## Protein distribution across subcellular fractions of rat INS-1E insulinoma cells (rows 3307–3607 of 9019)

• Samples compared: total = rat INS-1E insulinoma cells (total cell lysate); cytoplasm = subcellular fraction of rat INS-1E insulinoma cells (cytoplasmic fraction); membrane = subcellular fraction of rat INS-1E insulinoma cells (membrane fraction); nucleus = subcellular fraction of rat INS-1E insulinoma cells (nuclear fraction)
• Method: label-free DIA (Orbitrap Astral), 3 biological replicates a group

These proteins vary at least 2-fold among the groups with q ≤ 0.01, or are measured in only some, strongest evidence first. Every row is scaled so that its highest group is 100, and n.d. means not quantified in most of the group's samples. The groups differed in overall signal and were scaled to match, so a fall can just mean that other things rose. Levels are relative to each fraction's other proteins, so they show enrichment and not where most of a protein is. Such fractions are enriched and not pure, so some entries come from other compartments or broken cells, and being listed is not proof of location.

| gene | description | total | cytoplasm | membrane | nucleus |
| --- | --- | --- | --- | --- | --- |
| Ppp2r1b | Serine/threonine-protein phosphatase 2A 65 kDa regulatory subunit A beta isoform | 44 | 100 | 10 | 29 |
| Enpp3 | Ectonucleotide pyrophosphatase/phosphodiesterase family member 3 | 32 | 6 | 41 | 100 |
| Wdr45 | WD repeat domain phosphoinositide-interacting protein 4 | 43 | 100 | 8 | 9 |
| Srp14 | Signal recognition particle 14 kDa protein | 56 | 11 | 100 | 15 |
| Agtpbp1 | Cytosolic carboxypeptidase 1 | 43 | 100 | 10 | 11 |
| Auh | Methylglutaconyl-CoA hydratase, mitochondrial | 29 | n.d. | 100 | 12 |
| Ints15 | Integrator complex subunit 15 | 19 | 4 | 39 | 100 |
| Trim72 | Tripartite motif-containing protein 72 | 37 | 100 | 7 | 29 |
| Aen | Apoptosis-enhancing nuclease | 12 | n.d. | 21 | 100 |
| Rbm8a | RNA-binding protein 8A | 31 | 88 | 10 | 100 |
| Arhgap5 | Rho GTPase-activating protein 5 | 34 | 100 | 8 | 9 |
| Zwint | Outer kinetochore KNL1 complex subunit ZWINT | 34 | 100 | 8 | 12 |
| Exosc5 | Exosome complex component RRP46 | 19 | 9 | 21 | 100 |
| Ap4s1 | AP complex subunit sigma | 42 | 100 | 9 | 14 |
| Wars2 | tryptophan--tRNA ligase | 32 | n.d. | 100 | 11 |
| Akap17b | A kinase (PRKA) anchor protein 17B | 7 | n.d. | n.d. | 100 |
| Lemd2 | LEM domain nuclear envelope protein 2 | 13 | n.d. | 18 | 100 |
| Arsb | Arylsulfatase B | 76 | 8 | 100 | 23 |
| Spats2 | Spermatogenesis associated, serine-rich 2 | 41 | 10 | 100 | 43 |
| Nbeal2 | Neurobeachin-like 2 | 42 | 100 | 18 | 8 |
| Xiap | E3 ubiquitin-protein ligase XIAP | 58 | 100 | 10 | 74 |
| Acot2 | Acyl-coenzyme A thioesterase 2, mitochondrial | 74 | 6 | 100 | 23 |
| Amigo2 | Amphoterin-induced protein 2 | 38 | 7 | 61 | 100 |
| Zfp169 | Zinc finger protein 169 | 8 | n.d. | n.d. | 100 |
| Nol7 | Nucleolar protein 7 | 22 | 8 | 37 | 100 |
| Mtmr2 | Phosphatidylinositol-3,5-bisphosphate 3-phosphatase MTMR2 | 48 | 100 | 32 | 12 |
| Arhgef16 | LOC687105 protein | 40 | 100 | 11 | 20 |
| Smurf1 | HECT-type E3 ubiquitin transferase | 22 | 100 | 8 | 8 |
| Myo10 | Unconventional myosin-X | 28 | 47 | 11 | 100 |
| Arhgef17 | Rho guanine nucleotide exchange factor 17 | 45 | 100 | 11 | 96 |
| Kif14 | Kinesin-like protein KIF14 | 10 | 14 | 11 | 100 |
| Wdr20 | WD repeat domain 20 | 38 | 10 | 63 | 100 |
| Slc30a1 | Proton-coupled zinc antiporter SLC30A1 | 44 | 7 | 56 | 100 |
| Rbm11 | RNA binding motif protein 11 | 18 | 9 | 21 | 100 |
| Dnajb4 | DnaJ heat shock protein family (Hsp40) member B4 | 43 | 100 | 12 | 45 |
| Glipr2 | Golgi-associated plant pathogenesis-related protein 1 | 48 | 4 | 95 | 100 |
| Cd200 | OX-2 membrane glycoprotein | 62 | 6 | 64 | 100 |
| Usp43 | ubiquitinyl hydrolase 1 | 16 | 13 | 14 | 100 |
| Fkbp2 | peptidylprolyl isomerase | 91 | 8 | 100 | 14 |
| Prr12 | Proline rich 12 | 37 | 9 | 100 | 70 |
| Pip4k2b | Phosphatidylinositol 5-phosphate 4-kinase type-2 beta | 32 | 100 | 13 | 17 |
| Mib2 | E3 ubiquitin-protein ligase MIB2 | 15 | 11 | 13 | 100 |
| LOC103693502 | Zinc finger protein 431-like | 10 | 16 | 7 | 100 |
| Fgd1 | FYVE, RhoGEF and PH domain-containing protein 1 | 31 | 100 | 7 | 8 |
| Cd63 | CD63 antigen | 43 | 4 | 100 | 13 |
| Pgbd5 | PiggyBac transposable element derived 5 | 30 | 100 | 13 | 12 |
| Mfsd6 | Major facilitator superfamily domain-containing protein 6 | 55 | 10 | 100 | 98 |
| Kpna2 | Importin subunit alpha | 21 | 44 | 11 | 100 |
| Bltp3a | Bridge-like lipid transfer protein family member 3A | 39 | 100 | 17 | 11 |
| Rbm47 | RNA-binding protein 47 | 27 | 12 | 46 | 100 |
| Bcorl1 | BCL6 co-repressor-like 1 | 10 | n.d. | 19 | 100 |
| Lsm8 | U6 snRNA-associated Sm-like protein LSm8 | 17 | 17 | 7 | 100 |
| Hmgn2 | Non-histone chromosomal protein HMG-17 | 7 | 10 | 100 | 12 |
| Chd2 | Chromodomain helicase DNA binding protein 2 | 18 | n.d. | 10 | 100 |
| Lyn | Tyrosine-protein kinase Lyn | 12 | 12 | 18 | 100 |
| Tsen34 | tRNA-splicing endonuclease subunit Sen34 | 47 | 100 | 13 | 13 |
| Thnsl1 | Threonine synthase-like 1 | 61 | 8 | 100 | 32 |
| Map1a | Microtubule-associated protein 1A | 35 | 100 | 33 | 9 |
| Mlx | Max-like protein X | 28 | 100 | 10 | 16 |
| Zfp445 | Zinc finger protein 445 | 9 | n.d. | 10 | 100 |
| Enpp2 | Autotaxin | 48 | 9 | 100 | 25 |
| Eps15l1 | Epidermal growth factor receptor substrate 15-like 1 | 21 | 17 | 12 | 100 |
| Nmi | N-myc (and STAT) interactor | 41 | 99 | 11 | 100 |
| Znf148 | Zinc finger protein 148 | 40 | 11 | 100 | 91 |
| Epb41l4b | Band 4.1-like protein 4B | 19 | 9 | 12 | 100 |
| Apba2 | Amyloid-beta A4 precursor protein-binding family A member 2 | 39 | 100 | 10 | 27 |
| Gramd1a | Protein Aster-A | 37 | 9 | 87 | 100 |
| Dhx40 | Probable ATP-dependent RNA helicase DHX40 | 28 | 13 | 62 | 100 |
| C5h1orf174 | Similar to human chromosome 1 open reading frame 174 | 37 | 12 | 76 | 100 |
| Sgsm2 | Small G protein signaling modulator 2 | 43 | 7 | 100 | 31 |
| Nckipsd | NCK interacting protein with SH3 domain | 27 | 63 | 7 | 100 |
| Rnf130 | E3 ubiquitin-protein ligase RNF130 | 65 | 9 | 100 | 68 |
| Acsl3 | Fatty acid CoA ligase Acsl3 | 31 | n.d. | 100 | 14 |
| Arl8b | ADP-ribosylation factor-like protein 8B | 87 | 10 | 100 | 48 |
| Pmm1 | Phosphomannomutase | 46 | 100 | 30 | 11 |
| Madd | MAP kinase-activating death domain protein | 44 | 100 | 33 | 11 |
| Tyw1 | tRNA 4-demethylwyosine synthase (AdoMet-dependent) | 37 | 5 | 100 | 18 |
| Znf830 | Zinc finger protein 830 | 30 | 11 | 56 | 100 |
| Aktip | AKT-interacting protein | 37 | 100 | 10 | 17 |
| Taf2 | Transcription initiation factor TFIID subunit 2 | 22 | 9 | 46 | 100 |
| Elapor2 | Endosome-lysosome associated apoptosis and autophagy regulator family member 2 | 51 | 9 | 100 | 29 |
| Prrc1 | Protein PRRC1 | 43 | 100 | 16 | 5 |
| Ppfia2 | PTPRF interacting protein alpha 2 | 19 | 31 | 10 | 100 |
| Dcp2 | Decapping mRNA 2 | 17 | 9 | 19 | 100 |
| Lysmd1 | LysM and putative peptidoglycan-binding domain-containing protein 1 | 49 | 100 | 18 | 8 |
| Ddx25 | RNA helicase | 37 | 100 | 12 | 20 |
| Katna1 | Katanin p60 ATPase-containing subunit A1 | 34 | 100 | 14 | 9 |
| Moxd1 | Monooxygenase, DBH-like 1 | 11 | n.d. | 9 | 100 |
| Ccnq | Cyclin-Q | 7 | n.d. | 5 | 100 |
| Mre11 | Double-strand break repair protein | 44 | 9 | 100 | 59 |
| Jmy | Junction mediating and regulatory protein, p53 cofactor | 29 | 85 | 14 | 100 |
| Fchsd1 | F-BAR and double SH3 domains protein 1 | 24 | 100 | 4 | 4 |
| Gatad1 | GATA zinc finger domain-containing protein 1 | 33 | 11 | 100 | 49 |
| Rmnd1 | Required for meiotic nuclear division 1 homolog | 10 | n.d. | 8 | 100 |
| Setd1a | [histone H3]-lysine(4) N-methyltransferase | 37 | 10 | 100 | 26 |
| Prkd2 | Serine/threonine-protein kinase D2 | 30 | 100 | 9 | 23 |
| Gca | Grancalcin | 38 | 100 | 5 | 5 |
| Snrpb2 | Small nuclear ribonucleoprotein polypeptide B2 | 40 | 11 | 69 | 100 |
| Cmtm8 | CKLF-like MARVEL transmembrane domain containing 8 | 19 | 4 | 100 | 20 |
| Rnf25 | Ring finger protein 25 | 34 | 100 | 6 | 7 |
| Zbtb21 | Zinc finger and BTB domain containing 21 | 20 | 13 | 26 | 100 |
| Spc24 | Kinetochore protein Spc24 | 53 | 100 | 9 | 17 |
| Morc4 | MORC family CW-type zinc finger 4 | 11 | n.d. | 14 | 100 |
| Ldb3 | LIM domain binding 3 | 9 | 11 | n.d. | 100 |
| C1h19orf12 | Similar to human chromosome 19 open reading frame 12 | 65 | 100 | 10 | 15 |
| Prickle1 | Prickle-like protein 1 | 16 | 14 | 11 | 100 |
| Mcm6 | DNA replication licensing factor MCM6 | 46 | 82 | 11 | 100 |
| Crocc | Ciliary rootlet coiled-coil, rootletin | 10 | 16 | n.d. | 100 |
| Rars2 | Probable arginine--tRNA ligase, mitochondrial | 34 | n.d. | 100 | 14 |
| Map7d2 | MAP7 domain containing 2 | 40 | 19 | 100 | 10 |
| Ubl3 | Ubiquitin-like protein 3 | 76 | 8 | 100 | 67 |
| Sec23b | Protein transport protein SEC23 | 41 | 100 | 12 | 30 |
| Dlgap3 | DLG associated protein 3 | 16 | 17 | 12 | 100 |
| Wrnip1 | ATPase WRNIP1 | 17 | 13 | 13 | 100 |
| Nfkbil1 | NF-kappa-B inhibitor-like protein 1 | 11 | n.d. | 10 | 100 |
| Mob3c | MOB kinase activator 3C | 44 | 100 | 5 | n.d. |
| Wdr53 | WD repeat domain 53 | 34 | 100 | 18 | 10 |
| Nfyb | Nuclear transcription factor Y subunit beta | 14 | 20 | 8 | 100 |
| Hoxb13 | Homeo box B13 | 8 | n.d. | 10 | 100 |
| Trpc1 | Short transient receptor potential channel 1 | 14 | n.d. | 24 | 100 |
| Dnajc1 | DnaJ homolog subfamily C member 1 | 32 | n.d. | 100 | 12 |
| Mcm5 | DNA replication licensing factor MCM5 | 41 | 87 | 11 | 100 |
| Fbxl18 | F-box and leucine-rich repeat protein 18 | 39 | 100 | 14 | 9 |
| RragB | Ras-related GTP-binding protein B | 41 | 100 | 11 | 27 |
| Zfp637 | Zinc finger protein 637 | 13 | n.d. | 10 | 100 |
| Sptan1 | Spectrin alpha chain, non-erythrocytic 1 | 9 | 21 | 4 | 100 |
| Igfbp3 | Insulin-like growth factor-binding protein 3 | 42 | 11 | 100 | 10 |
| Map3k20 | Mitogen-activated protein kinase kinase kinase 20 | 45 | 100 | 10 | 12 |
| Strn3 | Striatin-3 | 35 | 100 | 21 | 11 |
| Reps1 | RALBP1 associated Eps domain containing 1 | 34 | 81 | 12 | 100 |
| Ndufb2 | NADH dehydrogenase [ubiquinone] 1 beta subcomplex subunit 2, mitochondrial | 7 | n.d. | 12 | 100 |
| L2hgdh | L-2-hydroxyglutarate dehydrogenase, mitochondrial | 43 | n.d. | 100 | 14 |
| Sf3b5 | Splicing factor 3B subunit 5 | 26 | 7 | 31 | 100 |
| Dtx3 | E3 ubiquitin-protein ligase | 51 | 100 | 15 | 8 |
| Igf2r | Insulin-like growth factor 2 receptor | 54 | 10 | 100 | 75 |
| Prkce | Protein kinase C | 30 | 100 | 8 | 10 |
| Rell1 | RELT-like 1 | 54 | 8 | 100 | 41 |
| Negr1 | Neuronal growth regulator 1 | 11 | n.d. | 5 | 100 |
| Coro1c | Coronin | 11 | 11 | 16 | 100 |
| Mt-cyb | Cytochrome b | 9 | n.d. | 14 | 100 |
| Calm1/Calm2/Calm3 | Calmodulin-1 | 55 | 100 | 5 | 75 |
| Ptk2 | Focal adhesion kinase 1 | 45 | 100 | 24 | 11 |
| Borcs6 | BLOC-1-related complex subunit 6 | 44 | 11 | 100 | 72 |
| Rbm7 | RNA binding motif protein 7 | 22 | 8 | 33 | 100 |
| Rif1 | Telomere-associated protein RIF1 | 37 | 7 | 100 | 77 |
| Cdca8 | Borealin | 15 | n.d. | 12 | 100 |
| Hnrnpk | Heterogeneous nuclear ribonucleoprotein K | 26 | 12 | 26 | 100 |
| Ak2 | Adenylate kinase 2, mitochondrial | 73 | 10 | 100 | 19 |
| Spast | Spastin | 50 | 100 | 22 | 11 |
| Nr2f6 | Nuclear receptor subfamily 2 group F member 6 | 31 | 14 | 70 | 100 |
| Phf20l1 | PHD finger protein 20-like protein 1 | 12 | n.d. | 18 | 100 |
| Emc8 | ER membrane protein complex subunit 8 | 44 | 8 | 100 | 27 |
| Ccdc22 | Coiled-coil domain-containing protein 22 | 42 | 13 | 100 | 14 |
| Hycc1 | Hyccin PI4KA lipid kinase complex subunit 1 | 25 | 9 | 30 | 100 |
| Ntrk1 | High affinity nerve growth factor receptor | 47 | 10 | 100 | 47 |
| Hgfac | Hepatocyte growth factor activator serine protease | 48 | 7 | 100 | 37 |
| Mtx2 | Metaxin-2 | 8 | n.d. | 9 | 100 |
| Sorl1 | Sortilin-related receptor | 55 | 12 | 100 | 81 |
| Sez6l2 | Seizure 6-like protein 2 | 63 | 6 | 100 | 82 |
| Mettl2 | tRNA N(3)-cytidine methyltransferase | 32 | 100 | 2 | 4 |
| Ctnnd2 | Catenin delta 2 | 16 | 11 | 15 | 100 |
| Rspry1 | Ring finger and SPRY domain containing 1 | 15 | 4 | 28 | 100 |
| Inpp1 | Inositol polyphosphate 1-phosphatase | 28 | 100 | 2 | 5 |
| Ntmt1 | N-terminal Xaa-Pro-Lys N-methyltransferase 1 | 50 | 100 | 11 | 58 |
| Ccnl1 | Cyclin-L1 | 11 | n.d. | 10 | 100 |
| Vps26c | Vacuolar protein sorting-associated protein 26C | 39 | 17 | 100 | 13 |
| Dap | Death-associated protein 1 | 15 | 100 | 4 | n.d. |
| Lad1 | Ladinin-1 | 40 | 10 | 100 | 85 |
| Rptor | Regulatory associated protein of MTOR, complex 1 | 33 | 100 | 12 | 22 |
| LOC102551819 | U3 small nucleolar RNA-associated protein 14 homolog B-like | 13 | n.d. | 11 | 100 |
| Dcakd | Dephospho-CoA kinase domain-containing protein | 36 | 3 | 100 | 17 |
| Ash1l | Histone-lysine N-methyltransferase ASH1L | 12 | n.d. | 12 | 100 |
| Atad3a | ATPase family AAA domain-containing protein 3A | 25 | 2 | 61 | 100 |
| Efnb1 | Ephrin-B1 | 81 | 10 | 100 | 98 |
| Dixdc1 | Dixin | 11 | n.d. | 11 | 100 |
| Ids | Iduronate 2-sulfatase | 47 | 6 | 100 | 20 |
| Trim46 | Tripartite motif-containing protein 46 | 16 | 13 | 19 | 100 |
| Cdkn2aip | CDKN2A-interacting protein | 42 | 10 | 84 | 100 |
| Vars1 | Valine--tRNA ligase | 55 | 100 | 77 | 13 |
| Crtc3 | CREB regulated transcription coactivator 3 | 44 | 100 | 10 | 19 |
| Satb1 | DNA-binding protein SATB | 9 | n.d. | 9 | 100 |
| Rbm3 | RNA-binding protein 3 | 22 | 10 | 22 | 100 |
| Zscan21 | Zinc finger and SCAN domain containing 21 | 40 | 13 | 63 | 100 |
| Magoh | Protein mago nashi homolog | 35 | 70 | 9 | 100 |
| Cntn3 | Contactin-3 | 10 | n.d. | 12 | 100 |
| Prkdc | DNA-dependent protein kinase catalytic subunit | 39 | 14 | 100 | 37 |
| Tmem9 | Tmem9 protein | 51 | 7 | 100 | 18 |
| Psmf1 | Proteasome inhibitor PI31 subunit | 49 | 100 | 6 | 6 |
| Usp36 | ubiquitinyl hydrolase 1 | 11 | n.d. | 15 | 100 |
| Celf1 | CUGBP, Elav-like family member 1 | 49 | 10 | 71 | 100 |
| Tmem14c | Transmembrane protein 14C | 27 | 13 | 100 | 52 |
| Rreb1 | Ras-responsive element-binding protein 1 | 13 | n.d. | 17 | 100 |
| Pelo | Protein pelota homolog | 56 | 100 | 49 | 13 |
| Zc3h15 | Zinc finger CCCH domain-containing protein 15 | 36 | 19 | 100 | 10 |
| Polr2m | DNA-directed RNA polymerase II subunit GRINL1A | 39 | 100 | 9 | 11 |
| Brap | BRCA1-associated protein | 43 | 100 | 14 | 17 |
| Ccnt1 | Cyclin-T1 | 42 | 15 | 100 | 88 |
| Iqce | IQ motif containing E | 44 | 100 | 24 | 11 |
| Plekha2 | Pleckstrin homology domain containing A2 | 40 | 100 | 10 | 10 |
| Coro1a | Coronin-1A | 21 | 13 | 12 | 100 |
| Camlg | Guided entry of tail-anchored proteins factor CAMLG | 34 | n.d. | 100 | 12 |
| Capn15 | Calpain-15 | 45 | 100 | 7 | 26 |
| Rnf6 | RING-type E3 ubiquitin transferase | 9 | n.d. | 6 | 100 |
| Fahd1 | Oxaloacetate tautomerase FAHD1, mitochondrial | 65 | 49 | 100 | 12 |
| Cenpc | Centromere protein C | 8 | n.d. | 17 | 100 |
| Clcn3 | Chloride channel protein | 45 | 14 | 100 | 50 |
| Noct | Nocturnin | 41 | 11 | 100 | 43 |
| Hecw2 | HECT-type E3 ubiquitin transferase | 34 | 100 | 10 | 18 |
| Dync1li2 | Cytoplasmic dynein 1 light intermediate chain 2 | 34 | 100 | 14 | 58 |
| Aptx | Aprataxin | 35 | 9 | 100 | 19 |
| Zfp54 | Zinc finger protein 54 | 15 | 13 | 9 | 100 |
| Grtp1 | ADP-ribosylhydrolase like 1 | 22 | 10 | 19 | 100 |
| Pcna | Proliferating cell nuclear antigen | 43 | 100 | 12 | 19 |
| Acadm | Medium-chain specific acyl-CoA dehydrogenase, mitochondrial | 34 | n.d. | 100 | 14 |
| C10h5orf15 | Similar to human chromosome 5 open reading frame 15 | 38 | 7 | 100 | 29 |
| Stard4 | StAR-related lipid transfer protein 4 | 37 | 100 | n.d. | 8 |
| Msra | Mitochondrial peptide methionine sulfoxide reductase | 31 | 100 | 11 | 10 |
| Tmem87a | Transmembrane protein 87A | 45 | 10 | 100 | 17 |
| Kidins220 | Kinase D-interacting substrate of 220 kDa | 19 | 6 | 30 | 100 |
| Synm | Synemin | 8 | n.d. | n.d. | 100 |
| Cog3 | Conserved oligomeric Golgi complex subunit 3 | 57 | 100 | 50 | 11 |
| Pak4 | non-specific serine/threonine protein kinase | 37 | 100 | 12 | 21 |
| Xylt1 | Xylosyltransferase 1 | 42 | 5 | 100 | 83 |
| Frs2 | Fibroblast growth factor receptor substrate 2 | 15 | 8 | 13 | 100 |
| Snx16 | Sorting nexin-16 | 15 | 12 | 11 | 100 |
| Ralgapb | Ral GTPase activating protein non-catalytic subunit beta | 57 | 100 | 67 | 13 |
| Mageb10 | MAGE family member B10 | 21 | 12 | 34 | 100 |
| Isg20 | Interferon stimulated exonuclease gene 20 | 48 | 100 | 16 | 11 |
| C12h12orf43 | Protein CUSTOS | 42 | 100 | 24 | 14 |
| Col6a2 | Collagen alpha-2(VI) chain | 42 | 8 | 76 | 100 |
| Camsap1 | Calmodulin-regulated spectrin-associated protein 1 | 45 | 100 | 26 | 13 |
| Ptbp2 | Polypyrimidine tract-binding protein 2 | 46 | 11 | 100 | 63 |
| Phactr2 | Phosphatase and actin regulator | 21 | 100 | 7 | n.d. |
| Pnpla8 | Calcium-independent phospholipase A2-gamma | 45 | 10 | 100 | 53 |
| Eftud2 | 116 kDa U5 small nuclear ribonucleoprotein component | 19 | 15 | 11 | 100 |
| Stx16 | Syntaxin 16 | 49 | 7 | 100 | 53 |
| Sf3b3 | Splicing factor 3B subunit 3 | 29 | 9 | 30 | 100 |
| Snrpb | Small nuclear ribonucleoprotein-associated protein B | 22 | 9 | 24 | 100 |
| Rfx5 | Regulatory factor X5 | 35 | 10 | 100 | 32 |
| Lactb | Serine beta-lactamase-like protein LACTB, mitochondrial | 12 | n.d. | 100 | 12 |
| Rusf1 | RUS family member 1 | 37 | n.d. | 100 | 14 |
| Abhd6 | Monoacylglycerol lipase ABHD6 | 38 | n.d. | 100 | 14 |
| Lzts3 | Leucine zipper tumor suppressor family member 3 | 8 | n.d. | n.d. | 100 |
| Tprn | Taperin | 12 | 9 | 13 | 100 |
| Spryd7 | SPRY domain-containing protein 7 | 46 | 8 | 47 | 100 |
| ENSRNOG00000070725 | Tubulin alpha chain | 25 | 100 | 9 | 36 |
| Zswim3 | Zinc finger, SWIM-type containing 3 | 16 | 9 | 31 | 100 |
| Slc22a17 | Solute carrier family 22, member 17 | 45 | 9 | 100 | 16 |
| Adam15 | Disintegrin and metalloproteinase domain-containing protein 15 | 57 | 9 | 73 | 100 |
| Mafk | MAF bZIP transcription factor K | 14 | n.d. | 11 | 100 |
| Clcn5 | H(+)/Cl(-) exchange transporter 5 | 46 | 10 | 100 | 70 |
| Apba1 | Amyloid-beta A4 precursor protein-binding family A member 1 | 35 | 100 | 9 | 17 |
| Cenpu | Centromere protein U | 10 | n.d. | 16 | 100 |
| Accs | 1-aminocyclopropane-1-carboxylate synthase-like | 35 | 100 | n.d. | 8 |
| Rassf8 | Ras association domain family member 8 | 13 | 10 | 8 | 100 |
| Cyfip1 | Cytoplasmic FMR1-interacting protein | 37 | 100 | 23 | 13 |
| Enpp5 | Ectonucleotide pyrophosphatase/phosphodiesterase family member 5 | 100 | 10 | 87 | 36 |
| Zmym5 | Zinc finger MYM-type containing 5 | 11 | n.d. | 18 | 100 |
| Ddx52 | Probable ATP-dependent RNA helicase DDX52 | 11 | n.d. | 21 | 100 |
| Fpgt | Fucose-1-phosphate guanylyltransferase | 38 | 100 | 8 | n.d. |
| Sirt1 | NAD-dependent protein deacetylase sirtuin-1 | 79 | 100 | 13 | 12 |
| Kank2 | KN motif and ankyrin repeat domain-containing protein 2 | 16 | 16 | 14 | 100 |
| Btbd8 | BTB/POZ domain-containing protein 8 | 55 | 100 | 57 | 12 |
| Ralgapa2 | Ral GTPase-activating protein subunit alpha-2 | 52 | 100 | 73 | 14 |
| Ap3m1 | Adaptor related protein complex 3 subunit mu 1 | 41 | 100 | 30 | 11 |
| Ubl7 | Ubiquitin-like 7 | 34 | 100 | 17 | 7 |
| Ddx41 | RNA helicase | 18 | 12 | 14 | 100 |
| Mrto4 | Ribosome assembly factor mrt4 | 28 | 10 | 19 | 100 |
| Naa20 | N-alpha-acetyltransferase 20 | 64 | 100 | 53 | 10 |
| Arpp19 | cAMP-regulated phosphoprotein 19 | 13 | 100 | n.d. | n.d. |
| Tk1 | Thymidine kinase | 36 | 100 | 7 | 8 |
| Tmem163 | Transmembrane protein 163 | 42 | 11 | 100 | 52 |
| Ccdc93 | Coiled-coil domain-containing protein 93 | 37 | 11 | 100 | 15 |
| Zfp950l11 | Zinc finger protein 950 like 11 | 9 | n.d. | 8 | 100 |
| Tubb4a | Tubulin beta chain | 37 | 100 | 11 | 49 |
| Lrfn4 | Leucine-rich repeat and fibronectin type-III domain-containing protein 4 | 39 | 10 | 100 | 28 |
| Ntm | Neurotrimin | 9 | n.d. | 9 | 100 |
| Virma | Vir like m6A methyltransferase associated | 13 | 9 | 13 | 100 |
| Thoc6 | THO complex subunit 6 homolog | 34 | 9 | 100 | 42 |
| Rapgef5 | Rap guanine nucleotide exchange factor 5 | 23 | 7 | 26 | 100 |
| Sh3kbp1 | SH3 domain-containing kinase-binding protein 1 | 32 | 100 | 10 | 27 |
| Nptx1 | Neuronal pentraxin-1 | 69 | 11 | 100 | 44 |
| Gzf1 | GDNF-inducible zinc finger protein 1 | 14 | n.d. | 12 | 100 |
| Bap1 | Ubiquitin carboxyl-terminal hydrolase BAP1 | 35 | 9 | 100 | 30 |
| Tulp4 | Tubby-related protein 4 | 37 | 100 | 9 | 15 |
| Nt5e | 5'-nucleotidase | 23 | 10 | 10 | 100 |
| Slc9a8 | Sodium/hydrogen exchanger | 59 | 9 | 100 | 35 |
| Akt2 | RAC-beta serine/threonine-protein kinase | 31 | 100 | 4 | 5 |
| Arhgap44 | Rho GTPase-activating protein 44 | 38 | 100 | 10 | 16 |
| Snx27 | Sorting nexin-27 | 45 | 11 | 100 | 62 |
| Dgkh | Diacylglycerol kinase | 31 | 100 | 20 | 11 |
| Mtor | Serine/threonine-protein kinase mTOR | 37 | 100 | 13 | 17 |
| Ncaph | Condensin complex subunit 2 | 42 | 100 | 44 | 12 |
| Syt17 | Synaptotagmin-17 | 41 | 10 | 100 | 27 |
| Phf10 | PHD finger protein 10 | 29 | 11 | 40 | 100 |
| Atm | Serine-protein kinase ATM | 36 | 13 | 100 | 26 |
| Qpct | Glutaminyl-peptide cyclotransferase | 35 | 8 | 44 | 100 |
| Tnk1 | Non-receptor tyrosine-protein kinase TNK1 | 35 | 100 | 9 | 19 |
| Fbxo41 | F-box protein 41 | 19 | 12 | 20 | 100 |
| Arhgap32 | Rho GTPase activating protein 32 | 23 | 35 | 14 | 100 |
| Efna3 | Ephrin-A3 | 6 | n.d. | n.d. | 100 |